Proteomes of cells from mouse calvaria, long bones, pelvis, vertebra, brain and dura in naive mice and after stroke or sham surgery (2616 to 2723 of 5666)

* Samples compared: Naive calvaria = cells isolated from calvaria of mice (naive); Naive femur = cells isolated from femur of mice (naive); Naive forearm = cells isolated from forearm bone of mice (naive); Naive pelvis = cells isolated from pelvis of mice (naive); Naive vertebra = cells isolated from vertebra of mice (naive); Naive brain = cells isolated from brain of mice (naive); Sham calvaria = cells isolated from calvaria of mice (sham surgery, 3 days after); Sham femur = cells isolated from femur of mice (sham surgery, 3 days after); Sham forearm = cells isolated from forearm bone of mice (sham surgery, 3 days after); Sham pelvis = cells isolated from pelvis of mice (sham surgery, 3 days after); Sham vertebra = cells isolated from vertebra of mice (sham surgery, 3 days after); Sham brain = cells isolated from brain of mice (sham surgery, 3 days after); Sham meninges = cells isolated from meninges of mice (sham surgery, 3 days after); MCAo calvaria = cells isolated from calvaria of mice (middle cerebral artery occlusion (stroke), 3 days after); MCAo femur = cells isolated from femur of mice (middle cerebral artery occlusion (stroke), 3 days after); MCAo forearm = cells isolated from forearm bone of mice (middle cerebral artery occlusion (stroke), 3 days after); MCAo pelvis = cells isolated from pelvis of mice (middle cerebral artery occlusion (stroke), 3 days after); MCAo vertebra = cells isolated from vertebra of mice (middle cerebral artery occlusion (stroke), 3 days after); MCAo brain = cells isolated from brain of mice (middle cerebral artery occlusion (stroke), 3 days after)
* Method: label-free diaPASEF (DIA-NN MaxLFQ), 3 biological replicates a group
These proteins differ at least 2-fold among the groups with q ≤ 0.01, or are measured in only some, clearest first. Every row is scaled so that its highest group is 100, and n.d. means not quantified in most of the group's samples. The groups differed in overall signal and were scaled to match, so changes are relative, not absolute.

Gene	Accession	Name	Naive calvaria	Naive femur	Naive forearm	Naive pelvis	Naive vertebra	Naive brain	Sham calvaria	Sham femur	Sham forearm	Sham pelvis	Sham vertebra	Sham brain	Sham meninges	MCAo calvaria	MCAo femur	MCAo forearm	MCAo pelvis	MCAo vertebra	MCAo brain
Mrps31	Q61733	Small ribosomal subunit protein mS31	28	41	39	37	43	32	100	39	40	45	50	93	n.d.	19	50	40	30	29	69
Plch1	Q4KWH5	1-phosphatidylinositol 4,5-bisphosphate phosphodiesterase eta-1	100	75	71	84	71	38	n.d.	73	49	65	49	24	n.d.	80	61	73	98	63	40
Adhfe1	Q8R0N6	Hydroxyacid-oxoacid transhydrogenase, mitochondrial	29	21	25	22	64	81	n.d.	30	37	27	64	100	53	n.d.	51	39	29	73	85
Smpd4	Q6ZPR5	Sphingomyelin phosphodiesterase 4	63	69	61	60	60	52	99	58	53	52	47	40	100	42	81	83	81	54	29
Ampd1	Q3V1D3	AMP deaminase 1	n.d.	n.d.	n.d.	23	68	n.d.	n.d.	n.d.	n.d.	35	79	n.d.	n.d.	n.d.	n.d.	n.d.	27	100	n.d.
Gstk1	Q9DCM2	Glutathione S-transferase kappa 1	n.d.	34	25	29	71	61	n.d.	19	28	33	69	53	72	n.d.	42	n.d.	32	100	56
Itsn1	Q9Z0R4	Intersectin-1	n.d.	41	33	39	34	76	n.d.	23	24	22	20	68	44	n.d.	55	23	27	29	100
Nqo2	Q9JI75	Ribosyldihydronicotinamide dehydrogenase [quinone]	100	78	86	79	82	32	59	60	61	62	73	34	n.d.	75	41	61	78	77	31
Rnf126	Q91YL2	E3 ubiquitin-protein ligase RNF126	30	52	31	46	35	62	n.d.	58	40	34	25	74	n.d.	24	29	37	33	24	100
Myoc	O70624	Myocilin	n.d.	n.d.	n.d.	n.d.	16	19	100	n.d.	n.d.	n.d.	15	62	n.d.	88	n.d.	n.d.	n.d.	23	77
Abhd4	Q8VD66	(Lyso)-N-acylphosphatidylethanolamine lipase	n.d.	25	17	27	39	100	n.d.	24	n.d.	24	29	57	55	n.d.	n.d.	n.d.	n.d.	32	61
Fam81a	Q3UXZ6	Protein FAM81A	n.d.	n.d.	n.d.	n.d.	n.d.	63	n.d.	22	22	21	n.d.	61	n.d.	n.d.	n.d.	17	n.d.	n.d.	100
Mboat7	Q8CHK3	Membrane-bound acylglycerophosphatidylinositol O-acyltransferase MBOAT7	69	32	41	42	22	73	100	31	46	37	73	74	97	65	n.d.	39	71	82	58
Fkbp9	Q9Z247	Peptidyl-prolyl cis-trans isomerase FKBP9	96	42	52	38	74	37	58	24	23	31	34	70	100	49	n.d.	27	n.d.	28	27
Rmdn3	Q3UJU9	Regulator of microtubule dynamics protein 3	24	30	25	33	29	58	n.d.	29	25	31	28	65	60	n.d.	31	26	28	29	100
Fkbp11	Q9D1M7	Peptidyl-prolyl cis-trans isomerase FKBP11	100	54	51	59	68	n.d.	48	60	47	60	47	n.d.	44	36	48	63	43	43	n.d.
Cttnbp2	B9EJA2	Cortactin-binding protein 2	56	79	70	70	48	22	n.d.	75	45	58	39	24	47	n.d.	79	85	100	37	28
Dcun1d3	Q8K0V2	DCN1-like protein 3	n.d.	n.d.	12	n.d.	12	100	n.d.	n.d.	n.d.	18	n.d.	53	n.d.	n.d.	n.d.	n.d.	18	14	71
Nos1	Q9Z0J4	Nitric oxide synthase 1	n.d.	n.d.	n.d.	n.d.	n.d.	100	n.d.	19	n.d.	n.d.	26	74	n.d.	n.d.	n.d.	n.d.	n.d.	n.d.	66
Ecsit	Q9QZH6	Evolutionarily conserved signaling intermediate in Toll pathway, mitochondrial	n.d.	61	53	56	94	87	n.d.	43	40	48	62	67	100	n.d.	n.d.	57	51	70	75
Mtap	Q9CQ65	S-methyl-5'-thioadenosine phosphorylase	88	58	68	61	58	41	97	68	58	52	53	29	75	100	52	76	73	63	37
Zfand1	Q8BFR6	AN1-type zinc finger protein 1	33	55	46	57	44	18	57	54	72	62	43	45	100	n.d.	75	44	31	27	34
Paip1	Q8VE62	Polyadenylate-binding protein-interacting protein 1	44	50	51	42	47	71	28	41	29	42	30	74	28	39	20	49	49	37	100
Pin4	Q9CWW6	Peptidyl-prolyl cis-trans isomerase NIMA-interacting 4	80	94	63	82	61	24	50	69	64	61	57	47	n.d.	100	71	86	67	64	38
Pi4ka	E9Q3L2	Phosphatidylinositol 4-kinase alpha	36	21	22	33	33	97	51	20	20	22	23	100	56	63	26	29	29	28	65
H2aj	Q8R1M2	Histone H2A.J	n.d.	29	n.d.	22	21	n.d.	n.d.	6	n.d.	n.d.	n.d.	n.d.	n.d.	100	28	33	21	22	10
Zw10	O54692	Centromere/kinetochore protein zw10 homolog	80	100	89	92	80	40	48	71	74	83	61	33	69	55	89	85	91	76	44
Cdkn1b	P46414	Cyclin-dependent kinase inhibitor 1B	45	100	62	92	63	21	56	92	86	83	67	45	n.d.	59	50	68	54	44	27
Cdc73	Q8JZM7	Parafibromin	47	78	71	78	66	6	42	77	78	65	58	14	100	57	87	85	79	77	n.d.
Pptc7	Q6NVE9	Protein phosphatase PTC7 homolog	n.d.	40	33	32	80	87	n.d.	26	32	34	68	79	52	n.d.	n.d.	27	33	53	100
Bcas1	Q80YN3	Breast carcinoma-amplified sequence 1 homolog	n.d.	n.d.	n.d.	n.d.	15	23	n.d.	n.d.	n.d.	n.d.	19	70	n.d.	n.d.	n.d.	n.d.	n.d.	10	100
Git2	Q9JLQ2	ARF GTPase-activating protein GIT2	63	77	78	76	74	n.d.	79	82	84	78	76	n.d.	n.d.	81	96	100	100	78	33
Bcan	Q61361	Brevican core protein	n.d.	n.d.	n.d.	n.d.	n.d.	61	n.d.	n.d.	n.d.	n.d.	7	84	n.d.	n.d.	n.d.	n.d.	n.d.	16	100
Srgap3	Q812A2	SLIT-ROBO Rho GTPase-activating protein 3	n.d.	n.d.	n.d.	n.d.	n.d.	90	n.d.	n.d.	n.d.	n.d.	21	100	n.d.	n.d.	n.d.	n.d.	n.d.	n.d.	100
Fdxr	Q61578	NADPH:adrenodoxin oxidoreductase, mitochondrial	35	33	36	36	44	38	35	34	27	34	36	33	100	42	31	34	34	39	32
Spcs1	Q9D958	Signal peptidase complex subunit 1	84	38	46	44	45	36	68	100	63	50	72	48	49	99	29	55	74	88	25
Arhgap39	P59281	Rho GTPase-activating protein 39	n.d.	n.d.	n.d.	n.d.	n.d.	100	n.d.	n.d.	25	n.d.	n.d.	95	n.d.	n.d.	n.d.	n.d.	n.d.	n.d.	100
Mtfr1l	Q9CWE0	Mitochondrial fission regulator 1-like	11	25	22	22	22	52	n.d.	25	23	21	23	100	33	n.d.	52	14	16	15	69
Atp9a	O70228	Probable phospholipid-transporting ATPase IIA	n.d.	31	n.d.	40	39	34	100	68	66	49	n.d.	40	n.d.	n.d.	n.d.	n.d.	n.d.	n.d.	17
Nmt1	O70310	Glycylpeptide N-tetradecanoyltransferase 1	48	56	54	50	48	27	44	100	100	82	61	48	n.d.	48	39	56	44	53	41
Pisd	Q8BSF4	Phosphatidylserine decarboxylase proenzyme, mitochondrial	n.d.	n.d.	n.d.	n.d.	19	32	n.d.	n.d.	n.d.	n.d.	13	23	n.d.	100	n.d.	n.d.	n.d.	n.d.	20
Snrpb2	Q9CQI7	U2 small nuclear ribonucleoprotein B''	87	100	100	81	71	20	76	84	94	76	79	25	90	87	54	85	91	62	40
Sp3	O70494	Transcription factor Sp3	45	67	62	64	51	n.d.	91	100	95	76	84	20	n.d.	54	83	65	40	40	n.d.
Acin1	Q9JIX8	Apoptotic chromatin condensation inducer in the nucleus	47	74	69	68	54	27	46	83	100	80	71	39	51	46	75	74	68	53	44
Abcb1a	P21447	ATP-dependent translocase ABCB1	n.d.	n.d.	n.d.	n.d.	13	12	n.d.	n.d.	n.d.	n.d.	17	17	100	n.d.	n.d.	n.d.	n.d.	12	n.d.
Ppp2r5c	Q60996	Serine/threonine-protein phosphatase 2A 56 kDa regulatory subunit gamma isoform	41	34	34	31	29	100	38	31	33	32	31	72	n.d.	31	64	37	37	42	81
Gaa	P70699	Lysosomal alpha-glucosidase	26	28	24	23	34	33	47	39	38	26	31	59	100	59	59	36	33	36	66
Gfus	P23591	GDP-L-fucose synthase	61	67	71	69	54	30	59	60	68	68	54	24	29	64	100	64	64	52	28
Dstn	Q9R0P5	Destrin	50	50	65	56	54	42	65	80	74	66	73	53	23	95	44	100	95	83	73
Rbbp9	O88851	Serine hydrolase RBBP9	n.d.	n.d.	n.d.	n.d.	n.d.	79	33	21	31	26	29	90	n.d.	n.d.	25	35	27	n.d.	100
Septin1	P42209	Septin-1	83	75	86	79	67	n.d.	88	70	71	70	51	n.d.	n.d.	87	100	88	80	65	24
Lyplal1	Q3UFF7	Lysophospholipase-like protein 1	n.d.	n.d.	92	n.d.	15	54	n.d.	100	93	n.d.	46	37	90	n.d.	n.d.	n.d.	n.d.	n.d.	34
Nid2	O88322	Nidogen-2	35	22	26	n.d.	38	36	47	19	26	9	32	36	67	100	37	20	n.d.	37	17
Slc30a9	Q5IRJ6	Proton-coupled zinc antiporter SLC30A9, mitochondrial	n.d.	35	n.d.	n.d.	57	100	n.d.	27	36	44	64	83	88	n.d.	n.d.	n.d.	n.d.	39	86
Tm9sf2	P58021	Transmembrane 9 superfamily member 2	54	42	39	42	51	47	80	40	41	37	57	55	100	52	29	38	44	55	22
Atg9a	Q68FE2	Autophagy-related protein 9A	n.d.	41	30	41	30	73	n.d.	47	50	35	32	73	n.d.	n.d.	52	41	46	63	100
Lrrc47	Q505F5	Leucine-rich repeat-containing protein 47	72	91	87	85	74	58	64	96	100	90	71	57	29	52	66	92	60	61	79
Hp1bp3	Q3TEA8	Heterochromatin protein 1-binding protein 3	42	38	42	41	40	35	29	51	46	49	42	34	100	32	41	48	51	52	25
Nop16	Q9CPT5	Nucleolar protein 16	41	92	71	83	64	n.d.	n.d.	73	100	84	73	24	n.d.	29	47	67	46	37	n.d.
Slc28a2	O88627	Sodium/nucleoside cotransporter 2	41	23	29	20	29	n.d.	46	50	48	42	69	n.d.	n.d.	100	46	53	59	58	n.d.
Eif4a3	Q91VC3	Eukaryotic initiation factor 4A-III	100	62	72	71	58	42	77	53	53	44	45	25	60	80	46	60	71	63	24
Rnf14	Q9JI90	E3 ubiquitin-protein ligase RNF14	n.d.	27	25	25	27	100	n.d.	23	27	29	31	93	n.d.	n.d.	38	29	33	28	79
Arap1	Q4LDD4	Arf-GAP with Rho-GAP domain, ANK repeat and PH domain-containing protein 1	65	42	49	47	39	n.d.	78	54	52	48	48	10	33	100	32	46	59	56	18
Cdca8	Q8BHX3	Borealin	61	100	91	93	61	n.d.	31	77	73	69	46	n.d.	n.d.	n.d.	39	46	45	39	n.d.
Maip1	Q8BHE8	m-AAA protease-interacting protein 1, mitochondrial	48	45	45	34	55	65	n.d.	41	43	75	68	81	n.d.	59	32	35	32	51	100
Inpp4b	Q6P1Y8	Type II inositol 3,4-bisphosphate 4-phosphatase	n.d.	39	39	48	42	24	n.d.	69	33	31	40	38	n.d.	37	100	61	63	55	20
Dbnl	Q62418	Drebrin-like protein	36	72	73	65	46	49	38	67	85	66	67	100	24	56	44	86	64	42	95
Orc3	Q9JK30	Origin recognition complex subunit 3	n.d.	n.d.	n.d.	n.d.	n.d.	n.d.	n.d.	14	19	24	13	n.d.	n.d.	n.d.	100	28	19	n.d.	n.d.
Vps52	Q8C754	Vacuolar protein sorting-associated protein 52 homolog	n.d.	26	26	n.d.	17	100	n.d.	28	26	26	20	65	n.d.	n.d.	35	20	38	33	62
Rps13	P62301	Small ribosomal subunit protein uS15	100	59	68	63	69	28	71	89	82	85	90	22	74	56	54	55	59	95	23
Card9	A2AIV8	Caspase recruitment domain-containing protein 9	50	71	79	70	63	n.d.	52	100	88	96	79	n.d.	n.d.	89	100	90	90	79	n.d.
Kit	P05532	Mast/stem cell growth factor receptor Kit	24	37	23	26	23	61	34	26	18	22	20	34	n.d.	n.d.	100	33	56	44	59
Fth1	P09528	Ferritin heavy chain	53	100	86	83	67	43	59	83	100	86	82	45	38	28	48	55	49	34	92
Impa2	Q91UZ5	Inositol monophosphatase 2	97	60	78	72	70	n.d.	98	96	59	62	67	23	n.d.	100	83	78	88	79	n.d.
Bcas3	Q8CCN5	BCAS3 microtubule associated cell migration factor	n.d.	28	19	23	17	46	n.d.	19	26	21	24	57	n.d.	n.d.	100	18	21	n.d.	45
Plcl2	Q8K394	Inactive phospholipase C-like protein 2	60	54	42	42	66	100	n.d.	44	58	41	46	68	n.d.	n.d.	45	49	36	40	64
Cog6	Q8R3I3	Conserved oligomeric Golgi complex subunit 6	62	74	64	64	55	19	n.d.	51	54	56	45	n.d.	n.d.	n.d.	100	39	55	49	n.d.
Ppa2	Q91VM9	Inorganic pyrophosphatase 2, mitochondrial	32	36	42	37	63	80	34	30	43	44	59	82	78	28	48	42	41	51	100
Vipas39	Q8BGQ1	Spermatogenesis-defective protein 39 homolog	71	58	60	55	52	100	20	45	46	45	40	67	45	28	53	46	52	36	75
Bcl6	P41183	B-cell lymphoma 6 protein homolog	n.d.	n.d.	n.d.	12	n.d.	n.d.	n.d.	n.d.	n.d.	n.d.	n.d.	n.d.	36	100	n.d.	n.d.	n.d.	10	11
Gfap	P03995	Glial fibrillary acidic protein	n.d.	n.d.	n.d.	n.d.	12	36	n.d.	n.d.	n.d.	n.d.	8	52	23	n.d.	n.d.	n.d.	n.d.	8	100
Pacs2	Q3V3Q7	Phosphofurin acidic cluster sorting protein 2	52	31	50	44	43	85	n.d.	41	62	76	48	73	n.d.	n.d.	100	22	44	27	58
Abcc1	O35379	Multidrug resistance-associated protein 1	n.d.	33	32	33	34	30	n.d.	26	28	26	36	n.d.	100	n.d.	9	25	25	27	n.d.
Dpt	Q9QZZ6	Dermatopontin	73	n.d.	18	n.d.	37	n.d.	91	n.d.	n.d.	n.d.	n.d.	n.d.	69	100	n.d.	n.d.	24	57	n.d.
Adgrb1	Q3UHD1	Adhesion G protein-coupled receptor B1	n.d.	n.d.	n.d.	n.d.	n.d.	64	n.d.	n.d.	n.d.	n.d.	n.d.	91	n.d.	n.d.	n.d.	n.d.	n.d.	20	100
Mesd	Q9ERE7	LRP chaperone MESD	50	48	50	46	48	32	61	79	58	52	57	41	100	44	28	37	39	32	34
Tmed5	Q9CXE7	Transmembrane emp24 domain-containing protein 5	70	79	66	68	79	25	61	57	52	58	51	27	66	91	33	100	80	85	36
Arhgef12	Q8R4H2	Rho guanine nucleotide exchange factor 12	n.d.	28	21	23	17	100	n.d.	33	42	37	41	100	n.d.	n.d.	n.d.	28	28	n.d.	80
Cntn2	Q61330	Contactin-2	n.d.	n.d.	n.d.	n.d.	n.d.	81	n.d.	n.d.	n.d.	n.d.	12	86	n.d.	n.d.	n.d.	n.d.	n.d.	n.d.	100
Paox	Q8C0L6	Peroxisomal N(1)-acetyl-spermine/spermidine oxidase	37	39	38	38	36	27	24	33	40	44	36	16	40	37	100	38	48	34	27
Uri1	Q3TLD5	Unconventional prefoldin RPB5 interactor	36	43	39	58	n.d.	50	32	25	33	44	44	33	92	25	19	49	42	100	46
Rab30	Q923S9	Ras-related protein Rab-30	n.d.	n.d.	n.d.	n.d.	n.d.	100	n.d.	n.d.	27	n.d.	21	53	n.d.	n.d.	n.d.	n.d.	n.d.	n.d.	68
Txnip	Q8BG60	Thioredoxin-interacting protein	43	39	40	44	50	29	67	47	43	55	55	29	34	96	100	82	81	90	51
Hdac6	Q9Z2V5	Protein deacetylase HDAC6	51	36	36	40	26	70	n.d.	29	25	29	24	63	n.d.	n.d.	n.d.	47	28	27	100
Orai2	Q8BH10	Protein orai-2	n.d.	n.d.	n.d.	n.d.	n.d.	37	n.d.	16	n.d.	n.d.	26	100	n.d.	n.d.	n.d.	n.d.	n.d.	n.d.	69
Fkbp7	O54998	Peptidyl-prolyl cis-trans isomerase FKBP7	83	21	27	26	34	36	55	25	22	16	30	n.d.	100	n.d.	19	17	n.d.	30	16
Kcna1	P16388	Potassium voltage-gated channel subfamily A member 1	n.d.	n.d.	n.d.	n.d.	n.d.	64	n.d.	n.d.	n.d.	n.d.	19	100	n.d.	n.d.	n.d.	n.d.	n.d.	n.d.	76
Tprkb	Q8QZZ7	EKC/KEOPS complex subunit Tprkb	56	53	62	52	48	25	26	43	42	44	37	23	n.d.	n.d.	100	54	78	59	29
Dnah12	Q3V0Q1	Dynein axonemal heavy chain 12	33	44	50	48	82	41	29	43	29	39	42	45	100	41	24	47	47	57	32
P2rx4	Q9JJX6	P2X purinoceptor 4	97	96	96	82	90	n.d.	83	57	56	59	46	n.d.	100	33	40	43	42	48	n.d.
Nsun2	Q1HFZ0	RNA cytosine C(5)-methyltransferase NSUN2	92	81	91	90	74	n.d.	88	88	81	77	74	27	n.d.	100	89	98	88	83	n.d.
Cep170b	Q80U49	Centrosomal protein of 170 kDa protein B	16	25	34	25	71	42	n.d.	21	32	36	65	54	36	n.d.	n.d.	42	23	100	61
Svip	Q3UZP4	Small VCP/p97-interacting protein	n.d.	53	33	32	43	94	n.d.	28	29	36	34	100	n.d.	n.d.	16	21	28	18	87
Hpcal1	P62748	Hippocalcin-like protein 1	35	51	49	51	56	55	36	52	66	64	57	100	24	51	41	65	61	48	94
Plod3	Q9R0E1	Multifunctional procollagen lysine hydroxylase and glycosyltransferase LH3	46	56	53	53	58	n.d.	86	43	44	43	53	n.d.	100	58	54	59	61	52	14
Cit	P49025	Citron Rho-interacting kinase	n.d.	45	30	37	30	73	36	36	34	33	30	71	n.d.	51	43	36	32	30	100
Cyb5r4	Q3TDX8	Cytochrome b5 reductase 4	41	55	59	55	40	23	37	53	75	55	53	33	n.d.	49	100	52	71	51	20
Neurog2	P70447	Neurogenin-2	n.d.	28	41	40	63	38	100	8	n.d.	8	n.d.	n.d.	n.d.	n.d.	n.d.	15	21	42	n.d.